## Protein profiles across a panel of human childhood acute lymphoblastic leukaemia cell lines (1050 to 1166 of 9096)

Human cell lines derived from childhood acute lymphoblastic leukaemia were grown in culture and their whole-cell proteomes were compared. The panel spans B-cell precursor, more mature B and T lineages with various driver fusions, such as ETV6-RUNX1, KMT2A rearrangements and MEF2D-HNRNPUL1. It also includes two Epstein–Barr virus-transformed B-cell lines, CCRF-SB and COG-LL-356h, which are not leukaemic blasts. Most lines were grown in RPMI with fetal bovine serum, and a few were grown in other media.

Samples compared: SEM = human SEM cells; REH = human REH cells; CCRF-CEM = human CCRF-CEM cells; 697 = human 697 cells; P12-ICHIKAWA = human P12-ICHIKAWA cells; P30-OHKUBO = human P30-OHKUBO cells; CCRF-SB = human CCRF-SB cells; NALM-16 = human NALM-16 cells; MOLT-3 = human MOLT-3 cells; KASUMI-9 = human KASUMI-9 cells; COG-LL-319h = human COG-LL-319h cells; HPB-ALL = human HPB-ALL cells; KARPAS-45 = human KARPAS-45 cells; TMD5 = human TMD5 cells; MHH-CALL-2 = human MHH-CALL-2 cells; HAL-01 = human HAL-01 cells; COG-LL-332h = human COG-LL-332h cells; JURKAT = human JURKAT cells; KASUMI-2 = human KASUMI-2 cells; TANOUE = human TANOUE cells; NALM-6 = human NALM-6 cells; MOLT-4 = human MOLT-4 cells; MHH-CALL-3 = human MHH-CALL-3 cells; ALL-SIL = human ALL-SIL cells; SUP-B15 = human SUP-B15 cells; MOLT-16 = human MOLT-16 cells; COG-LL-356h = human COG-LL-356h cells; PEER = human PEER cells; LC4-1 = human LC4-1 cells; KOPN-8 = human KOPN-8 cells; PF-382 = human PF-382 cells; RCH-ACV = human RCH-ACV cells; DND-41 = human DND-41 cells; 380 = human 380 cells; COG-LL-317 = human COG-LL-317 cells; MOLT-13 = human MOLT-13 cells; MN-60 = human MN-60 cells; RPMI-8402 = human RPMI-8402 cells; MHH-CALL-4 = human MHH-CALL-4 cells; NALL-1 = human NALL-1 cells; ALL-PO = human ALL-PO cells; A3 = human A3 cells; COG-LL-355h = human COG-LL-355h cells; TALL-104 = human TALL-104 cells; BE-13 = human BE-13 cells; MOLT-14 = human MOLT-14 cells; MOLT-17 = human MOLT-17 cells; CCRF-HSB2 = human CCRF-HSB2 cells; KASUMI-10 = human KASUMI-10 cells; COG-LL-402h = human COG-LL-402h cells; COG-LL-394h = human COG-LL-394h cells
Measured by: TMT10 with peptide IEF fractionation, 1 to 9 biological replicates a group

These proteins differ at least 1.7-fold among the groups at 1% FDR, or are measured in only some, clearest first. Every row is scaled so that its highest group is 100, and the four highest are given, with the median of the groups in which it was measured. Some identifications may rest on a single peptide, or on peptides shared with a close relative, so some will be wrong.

gene,name,levels
ALDH1L2,Mitochondrial 10-formyltetrahydrofolate dehydrogenase,"COG-LL-402h (100), CCRF-SB (72), COG-LL-394h (64), KASUMI-2 (62), median of 42 (9)"
EPHB6,EPH receptor B6,"CCRF-CEM (100), PF-382 (83), KARPAS-45 (73), COG-LL-317 (67), median of 51 (16)"
HERC5,E3 ISG15--protein ligase HERC5,"380 (100), RPMI-8402 (71), MHH-CALL-3 (68), COG-LL-355h (66), median of 51 (33)"
FNBP1L,Formin-binding protein 1-like,"ALL-PO (100), HAL-01 (60), COG-LL-394h (51), SUP-B15 (48), median of 51 (30)"
VPS35L,VPS35 endosomal protein-sorting factor-like,"TALL-104 (100), DND-41 (92), COG-LL-355h (88), NALM-16 (86), median of 51 (57)"
HOOK3,hook microtubule tethering protein 3,"MOLT-3 (100), TALL-104 (99), HPB-ALL (97), COG-LL-319h (89), median of 51 (59)"
DAGLB,diacylglycerol lipase beta,"COG-LL-355h (100), SUP-B15 (89), MHH-CALL-4 (71), TMD5 (66), median of 51 (28)"
ZNF219,Zinc finger protein 219,"BE-13 (100), PEER (95), HPB-ALL (50), REH (37), median of 51 (21)"
GLS,"Glutaminase kidney isoform, mitochondrial","MN-60 (100), TMD5 (67), TALL-104 (59), MHH-CALL-4 (56), median of 51 (32)"
DOCK7,Dedicator of cytokinesis protein 7,"697 (100), ALL-PO (100), KARPAS-45 (99), SUP-B15 (98), median of 51 (54)"
GIMAP6,GTPase IMAP family member 6,"PEER (100), CCRF-HSB2 (96), DND-41 (93), TALL-104 (73), median of 51 (15)"
GLIPR1,Glioma pathogenesis-related protein 1,"DND-41 (100), BE-13 (58), TALL-104 (52), KASUMI-10 (42), median of 51 (14)"
KIF7,Kinesin-like protein KIF7,"PF-382 (100), COG-LL-317 (97), MOLT-14 (92), MOLT-4 (88), median of 51 (33)"
RASAL3,RAS protein activator like-3,"TALL-104 (100), SEM (59), CCRF-SB (59), COG-LL-356h (58), median of 51 (35)"
MRC2,C-type mannose receptor 2,"ALL-SIL (100), SEM (85), KASUMI-10 (83), RPMI-8402 (54), median of 51 (27)"
DYSF,Dysferlin,"KOPN-8 (100), SUP-B15 (43), MHH-CALL-2 (26), NALL-1 (20), median of 51 (5)"
PARP1,Poly [ADP-ribose] polymerase 1,"COG-LL-402h (100), COG-LL-319h (100), MHH-CALL-3 (98), KASUMI-2 (91), median of 51 (53)"
SEMA7A,Semaphorin-7A,"COG-LL-356h (100), CCRF-SB (81), HPB-ALL (76), CCRF-HSB2 (56), median of 51 (11)"
SEPTIN1,Septin-1,"TALL-104 (100), HPB-ALL (91), COG-LL-317 (82), CCRF-CEM (69), median of 51 (46)"
MTMR10,Myotubularin-related protein 10,"KASUMI-10 (100), KOPN-8 (71), SEM (48), MHH-CALL-2 (47), median of 51 (31)"
PRTFDC1,Phosphoribosyltransferase domain-containing protein 1,"RPMI-8402 (100), PF-382 (79), DND-41 (73), MOLT-14 (67), median of 51 (15)"
PPP1R16B,Protein phosphatase 1 regulatory inhibitor subunit 16B,"COG-LL-356h (100), CCRF-SB (76), TALL-104 (43), TMD5 (42), median of 51 (18)"
CD22,B-cell receptor CD22,"MHH-CALL-2 (100), KOPN-8 (74), COG-LL-394h (68), MHH-CALL-4 (66), median of 51 (23)"
SSBP3,Single-stranded DNA-binding protein 3,"ALL-SIL (100), DND-41 (89), CCRF-HSB2 (85), HPB-ALL (79), median of 51 (32)"
MICAL3,[F-actin]-monooxygenase MICAL3,"KOPN-8 (100), TMD5 (96), 380 (87), MHH-CALL-2 (74), median of 51 (51)"
PRORP,Mitochondrial ribonuclease P catalytic subunit,"MN-60 (100), COG-LL-356h (87), 697 (80), CCRF-SB (78), median of 51 (44)"
CTSC,Dipeptidyl peptidase 1,"TALL-104 (100), KASUMI-10 (41), KASUMI-9 (40), BE-13 (39), median of 51 (23)"
RHOF,Rho-related GTP-binding protein RhoF,"TALL-104 (100), COG-LL-355h (78), CCRF-HSB2 (65), P12-ICHIKAWA (65), median of 51 (33)"
YOD1,Ubiquitin thioesterase OTU1,"A3 (100), JURKAT (97), P12-ICHIKAWA (96), RPMI-8402 (83), median of 51 (39)"
MAP2K6,Dual specificity mitogen-activated protein kinase kinase 6,"COG-LL-402h (100), MOLT-14 (90), MOLT-17 (85), MOLT-3 (71), median of 51 (39)"
STEAP3,Metalloreductase STEAP3,"697 (100), P30-OHKUBO (91), HAL-01 (89), COG-LL-356h (73), median of 51 (18)"
AASDH,Beta-alanine-activating enzyme,"RPMI-8402 (100), SEM (84), LC4-1 (83), SUP-B15 (81), median of 51 (61)"
PDGFRB,Platelet-derived growth factor receptor beta,"SEM (100), RCH-ACV (79), 697 (77), COG-LL-402h (76), median of 51 (23)"
ITM2C,Integral membrane protein 2C,"COG-LL-317 (100), TMD5 (56), P30-OHKUBO (55), COG-LL-402h (48), median of 51 (20)"
PRAG1,"PEAK1 related, kinase-activating pseudokinase 1","KASUMI-10 (100), TMD5 (87), COG-LL-355h (83), MHH-CALL-2 (81), median of 51 (36)"
SLC16A7,Monocarboxylate transporter 2,"TALL-104 (100), SEM (79), CCRF-CEM (78), NALL-1 (67), median of 51 (41)"
GZMA,Granzyme A,"697 (100), TALL-104 (78), MOLT-13 (76), CCRF-HSB2 (71), median of 51 (7)"
FSTL1,Follistatin-related protein 1,"NALM-16 (100), RCH-ACV (54), CCRF-CEM (54), PEER (51), median of 46 (8)"
BAIAP2,BAR/IMD domain-containing adapter protein 2,"ALL-SIL (100), HPB-ALL (50), KARPAS-45 (42), CCRF-HSB2 (42), median of 51 (11)"
FHL1,Four and a half LIM domains protein 1,"TMD5 (100), SEM (90), KASUMI-10 (85), NALL-1 (72), median of 51 (25)"
SACS,Sacsin,"ALL-PO (100), 697 (77), HAL-01 (64), A3 (60), median of 51 (43)"
LAPTM5,Lysosomal-associated transmembrane protein 5,"COG-LL-317 (100), COG-LL-355h (62), KARPAS-45 (41), 380 (41), median of 51 (22)"
HPF1,Histone PARylation factor 1,"JURKAT (100), MOLT-3 (90), COG-LL-317 (84), MOLT-13 (79), median of 51 (50)"
LRRC14B,Leucine-rich repeat-containing protein 14B,"COG-LL-394h (100), RCH-ACV (70), KASUMI-2 (65), COG-LL-319h (50), median of 51 (14)"
TBX21,T-box transcription factor TBX21,"TALL-104 (100), CCRF-SB (97), SUP-B15 (90), CCRF-HSB2 (68), median of 51 (13)"
NFIA,nuclear factor I A,"NALM-6 (100), HAL-01 (74), RPMI-8402 (67), MN-60 (49), median of 42 (13)"
EPHA3,Ephrin type-A receptor 3,"RCH-ACV (100), 697 (77), COG-LL-402h (70), COG-LL-319h (51), median of 48 (8)"
PDE8A,"High affinity cAMP-specific and IBMX-insensitive 3',5'-cyclic phosphodiesterase 8A","MHH-CALL-2 (100), HAL-01 (94), 697 (92), MHH-CALL-3 (81), median of 51 (36)"
DNMBP,Dynamin-binding protein,"COG-LL-356h (100), HPB-ALL (82), MN-60 (74), CCRF-SB (70), median of 51 (34)"
SPR,Sepiapterin reductase,"NALM-6 (100), NALM-16 (78), A3 (70), MOLT-16 (64), median of 51 (21)"
HABP4,Intracellular hyaluronan-binding protein 4,"CCRF-HSB2 (100), CCRF-SB (85), JURKAT (74), TALL-104 (73), median of 51 (34)"
IRF7,Interferon regulatory factor 7,"COG-LL-356h (100), CCRF-SB (77), COG-LL-355h (42), KOPN-8 (38), median of 51 (17)"
FHL2,Four and a half LIM domains protein 2,"KARPAS-45 (100), MOLT-3 (70), A3 (64), JURKAT (61), median of 48 (8)"
CRIM1,Cysteine-rich motor neuron 1 protein,"TALL-104 (100), TMD5 (95), KOPN-8 (63), COG-LL-355h (47), median of 51 (22)"
PLIN2,Perilipin-2,"COG-LL-355h (100), COG-LL-394h (62), 697 (58), RCH-ACV (52), median of 51 (24)"
CTSD,cathepsin D,"TALL-104 (100), KASUMI-10 (64), MOLT-16 (31), TMD5 (26), median of 51 (13)"
SCARB2,scavenger receptor class B member 2,"COG-LL-355h (100), COG-LL-394h (72), COG-LL-402h (57), TMD5 (56), median of 51 (32)"
TSPO,translocator protein,"COG-LL-355h (100), COG-LL-402h (91), NALL-1 (85), MHH-CALL-3 (79), median of 51 (45)"
VPREB3,V-set pre-B cell surrogate light chain 3,"COG-LL-319h (100), COG-LL-402h (62), MN-60 (49), MHH-CALL-3 (46), median of 51 (9)"
AC097637.1,"novel twinfilin, actin-binding protein, homolog 2 (Drosophila) (TWF2) and toll-like receptor 9 (TLR9) protein","SEM (100), TMD5 (87), 380 (73), MHH-CALL-4 (72), median of 51 (31)"
MS4A1,membrane spanning 4-domains A1,"COG-LL-356h (100), CCRF-SB (79), MN-60 (52), MHH-CALL-4 (52), median of 51 (8)"
DHRS7,Dehydrogenase/reductase SDR family member 7,"TALL-104 (100), BE-13 (88), PEER (71), HPB-ALL (65), median of 51 (36)"
MYO18A,myosin XVIIIA,"KASUMI-2 (100), KOPN-8 (99), COG-LL-355h (88), SEM (81), median of 51 (34)"
TBC1D14,TBC1 domain family member 14,"TMD5 (100), KASUMI-10 (79), SEM (75), MHH-CALL-2 (73), median of 51 (31)"
FCHSD2,F-BAR and double SH3 domains protein 2,"COG-LL-355h (100), MHH-CALL-4 (75), CCRF-SB (52), COG-LL-394h (51), median of 51 (30)"
CARD9,Caspase recruitment domain-containing protein 9,"ALL-PO (100), KASUMI-10 (74), MHH-CALL-3 (72), COG-LL-356h (56), median of 51 (17)"
MYO1G,Unconventional myosin-Ig,"PEER (100), TALL-104 (74), MOLT-13 (71), COG-LL-317 (64), median of 51 (30)"
TRIM13,E3 ubiquitin-protein ligase TRIM13,"TMD5 (100), COG-LL-394h (91), HPB-ALL (85), 697 (83), median of 51 (51)"
TDRD7,Tudor domain-containing protein 7,"COG-LL-356h (100), CCRF-SB (96), TALL-104 (75), 380 (69), median of 51 (42)"
TMX4,Thioredoxin-related transmembrane protein 4,"TALL-104 (100), 380 (85), MHH-CALL-3 (83), COG-LL-319h (79), median of 51 (48)"
IDS,Iduronate 2-sulfatase,"TALL-104 (100), KASUMI-10 (47), MOLT-13 (35), CCRF-SB (34), median of 51 (21)"
APOL2,Apolipoprotein L2,"TALL-104 (100), COG-LL-356h (63), CCRF-SB (58), DND-41 (57), median of 51 (31)"
VIPR2,Vasoactive intestinal polypeptide receptor 2,"COG-LL-402h (100), KASUMI-2 (79), KARPAS-45 (69), COG-LL-319h (64), median of 46 (15)"
DENND5A,DENN domain-containing protein 5A,"MOLT-14 (100), MOLT-13 (71), ALL-SIL (70), TALL-104 (65), median of 51 (45)"
ANGPT1,Angiopoietin-1,"SEM (100), CCRF-CEM (68), MOLT-13 (24), COG-LL-332h (21), median of 49 (14)"
TESC,Calcineurin B homologous protein 3,"TALL-104 (100), COG-LL-394h (76), DND-41 (73), P12-ICHIKAWA (71), median of 51 (27)"
EPHB4,Ephrin type-B receptor 4,"ALL-PO (100), SUP-B15 (87), KASUMI-2 (84), NALM-6 (80), median of 51 (22)"
MAPKAPK3,MAP kinase-activated protein kinase 3,"TALL-104 (100), DND-41 (99), COG-LL-332h (84), CCRF-HSB2 (76), median of 51 (41)"
ACAT1,"Acetyl-CoA acetyltransferase, mitochondrial","ALL-PO (100), NALL-1 (65), HAL-01 (61), LC4-1 (60), median of 51 (37)"
HHEX,Hematopoietically-expressed homeobox protein HHEX,"KOPN-8 (100), RPMI-8402 (87), MHH-CALL-4 (80), COG-LL-394h (78), median of 51 (37)"
CST3,Cystatin-C,"CCRF-SB (100), COG-LL-356h (85), CCRF-CEM (57), KASUMI-10 (45), median of 51 (20)"
SBF2,Myotubularin-related protein 13,"NALL-1 (100), SUP-B15 (90), CCRF-HSB2 (87), 380 (79), median of 51 (48)"
ITGA6,Integrin alpha-6,"RPMI-8402 (100), TALL-104 (77), TMD5 (61), NALM-16 (46), median of 42 (14)"
DOCK11,Dedicator of cytokinesis protein 11,"SUP-B15 (100), KASUMI-10 (86), COG-LL-355h (78), TALL-104 (68), median of 51 (38)"
TSPAN14,Tetraspanin-14,"TALL-104 (100), COG-LL-355h (83), COG-LL-394h (66), COG-LL-402h (64), median of 51 (28)"
RAP2C,Ras-related protein Rap-2c,"TALL-104 (100), COG-LL-356h (78), CCRF-SB (77), COG-LL-355h (76), median of 51 (45)"
TRIM47,E3 ubiquitin-protein ligase TRIM47,"TALL-104 (100), HAL-01 (75), COG-LL-394h (67), PEER (55), median of 51 (13)"
PIK3CD,"Phosphatidylinositol 4,5-bisphosphate 3-kinase catalytic subunit delta isoform","COG-LL-355h (100), TALL-104 (96), COG-LL-402h (72), 380 (69), median of 51 (45)"
SNX10,sorting nexin 10,"TALL-104 (100), KOPN-8 (78), MOLT-16 (75), COG-LL-356h (74), median of 51 (32)"
CTSH,cathepsin H,"CCRF-SB (100), COG-LL-356h (97), TALL-104 (46), PEER (44), median of 51 (9)"
NRP2,Neuropilin-2,"KASUMI-2 (100), 697 (100), TMD5 (84), RCH-ACV (63), median of 50 (14)"
KBTBD6,Kelch repeat and BTB domain-containing protein 6,"TANOUE (100), JURKAT (41), 697 (35), MN-60 (34), median of 51 (21)"
ARFIP1,Arfaptin-1,"KASUMI-10 (100), COG-LL-355h (91), TANOUE (76), ALL-PO (71), median of 51 (25)"
IQSEC1,IQ motif and Sec7 domain ArfGEF 1,"380 (100), COG-LL-319h (94), COG-LL-402h (84), RCH-ACV (80), median of 51 (44)"
OAT,"Ornithine aminotransferase, mitochondrial","MOLT-17 (100), LC4-1 (89), MOLT-16 (84), CCRF-HSB2 (79), median of 51 (40)"
CD27,CD27 antigen,"MHH-CALL-2 (100), COG-LL-355h (65), NALM-16 (63), COG-LL-356h (62), median of 51 (9)"
OAS3,2'-5'-oligoadenylate synthase 3,"COG-LL-356h (100), CCRF-SB (90), TALL-104 (77), COG-LL-394h (64), median of 51 (24)"
PDLIM7,PDZ and LIM domain protein 7,"COG-LL-355h (100), REH (88), SUP-B15 (77), MHH-CALL-4 (70), median of 51 (40)"
CD44,CD44 antigen,"KOPN-8 (100), TALL-104 (84), MOLT-13 (80), KASUMI-2 (67), median of 51 (30)"
MAP3K20,Mitogen-activated protein kinase kinase kinase 20,"KOPN-8 (100), COG-LL-394h (97), 697 (96), KARPAS-45 (94), median of 51 (54)"
UBE3C,Ubiquitin-protein ligase E3C,"COG-LL-356h (100), TALL-104 (99), CCRF-SB (96), ALL-PO (86), median of 51 (60)"
JAM3,Junctional adhesion molecule C,"P12-ICHIKAWA (100), PF-382 (82), BE-13 (77), JURKAT (71), median of 51 (14)"
EXTL2,Exostosin-like 2,"MOLT-14 (100), MOLT-13 (92), TALL-104 (53), COG-LL-317 (52), median of 51 (27)"
STXBP1,Syntaxin-binding protein 1,"JURKAT (100), A3 (82), COG-LL-317 (71), PF-382 (70), median of 51 (35)"
PTPN12,Tyrosine-protein phosphatase non-receptor type 12,"KASUMI-2 (100), SUP-B15 (94), SEM (91), KASUMI-10 (82), median of 51 (43)"
ST6GALNAC4,"ST6 N-acetylgalactosaminide alpha-2,6-sialyltransferase 4","KASUMI-10 (100), ALL-PO (92), MHH-CALL-3 (72), KASUMI-9 (71), median of 51 (28)"
RCAN3,Calcipressin-3,"TALL-104 (100), ALL-SIL (50), P12-ICHIKAWA (50), CCRF-HSB2 (48), median of 51 (26)"
TIGD1,Tigger transposable element-derived protein 1,"COG-LL-317 (100), COG-LL-319h (87), KASUMI-9 (87), PEER (79), median of 51 (42)"
ACP2,"acid phosphatase 2, lysosomal","TALL-104 (100), HPB-ALL (42), PEER (41), COG-LL-402h (41), median of 51 (26)"
CTNNB1,catenin beta 1,"RPMI-8402 (100), KARPAS-45 (56), A3 (53), 697 (47), median of 51 (23)"
HECW1,E3 ubiquitin-protein ligase HECW1,"COG-LL-319h (100), COG-LL-402h (95), RCH-ACV (86), SUP-B15 (85), median of 51 (18)"
MSRB2,"Methionine-R-sulfoxide reductase B2, mitochondrial","COG-LL-394h (100), COG-LL-355h (69), KASUMI-10 (63), MOLT-14 (62), median of 51 (36)"
NEK6,Serine/threonine-protein kinase Nek6,"CCRF-SB (100), COG-LL-356h (95), 380 (82), COG-LL-355h (79), median of 51 (30)"
UNC119,Protein unc-119 homolog A,"COG-LL-356h (100), CCRF-SB (95), TALL-104 (69), COG-LL-355h (66), median of 51 (47)"
TMEM192,Transmembrane protein 192,"COG-LL-355h (100), KASUMI-10 (85), ALL-PO (71), KASUMI-9 (69), median of 51 (46)"
BCAR3,Breast cancer anti-estrogen resistance protein 3,"KOPN-8 (100), NALM-6 (67), HAL-01 (54), KASUMI-2 (48), median of 50 (14)"
FLOT2,Flotillin-2,"TALL-104 (100), COG-LL-355h (84), KASUMI-10 (82), COG-LL-319h (65), median of 51 (41)"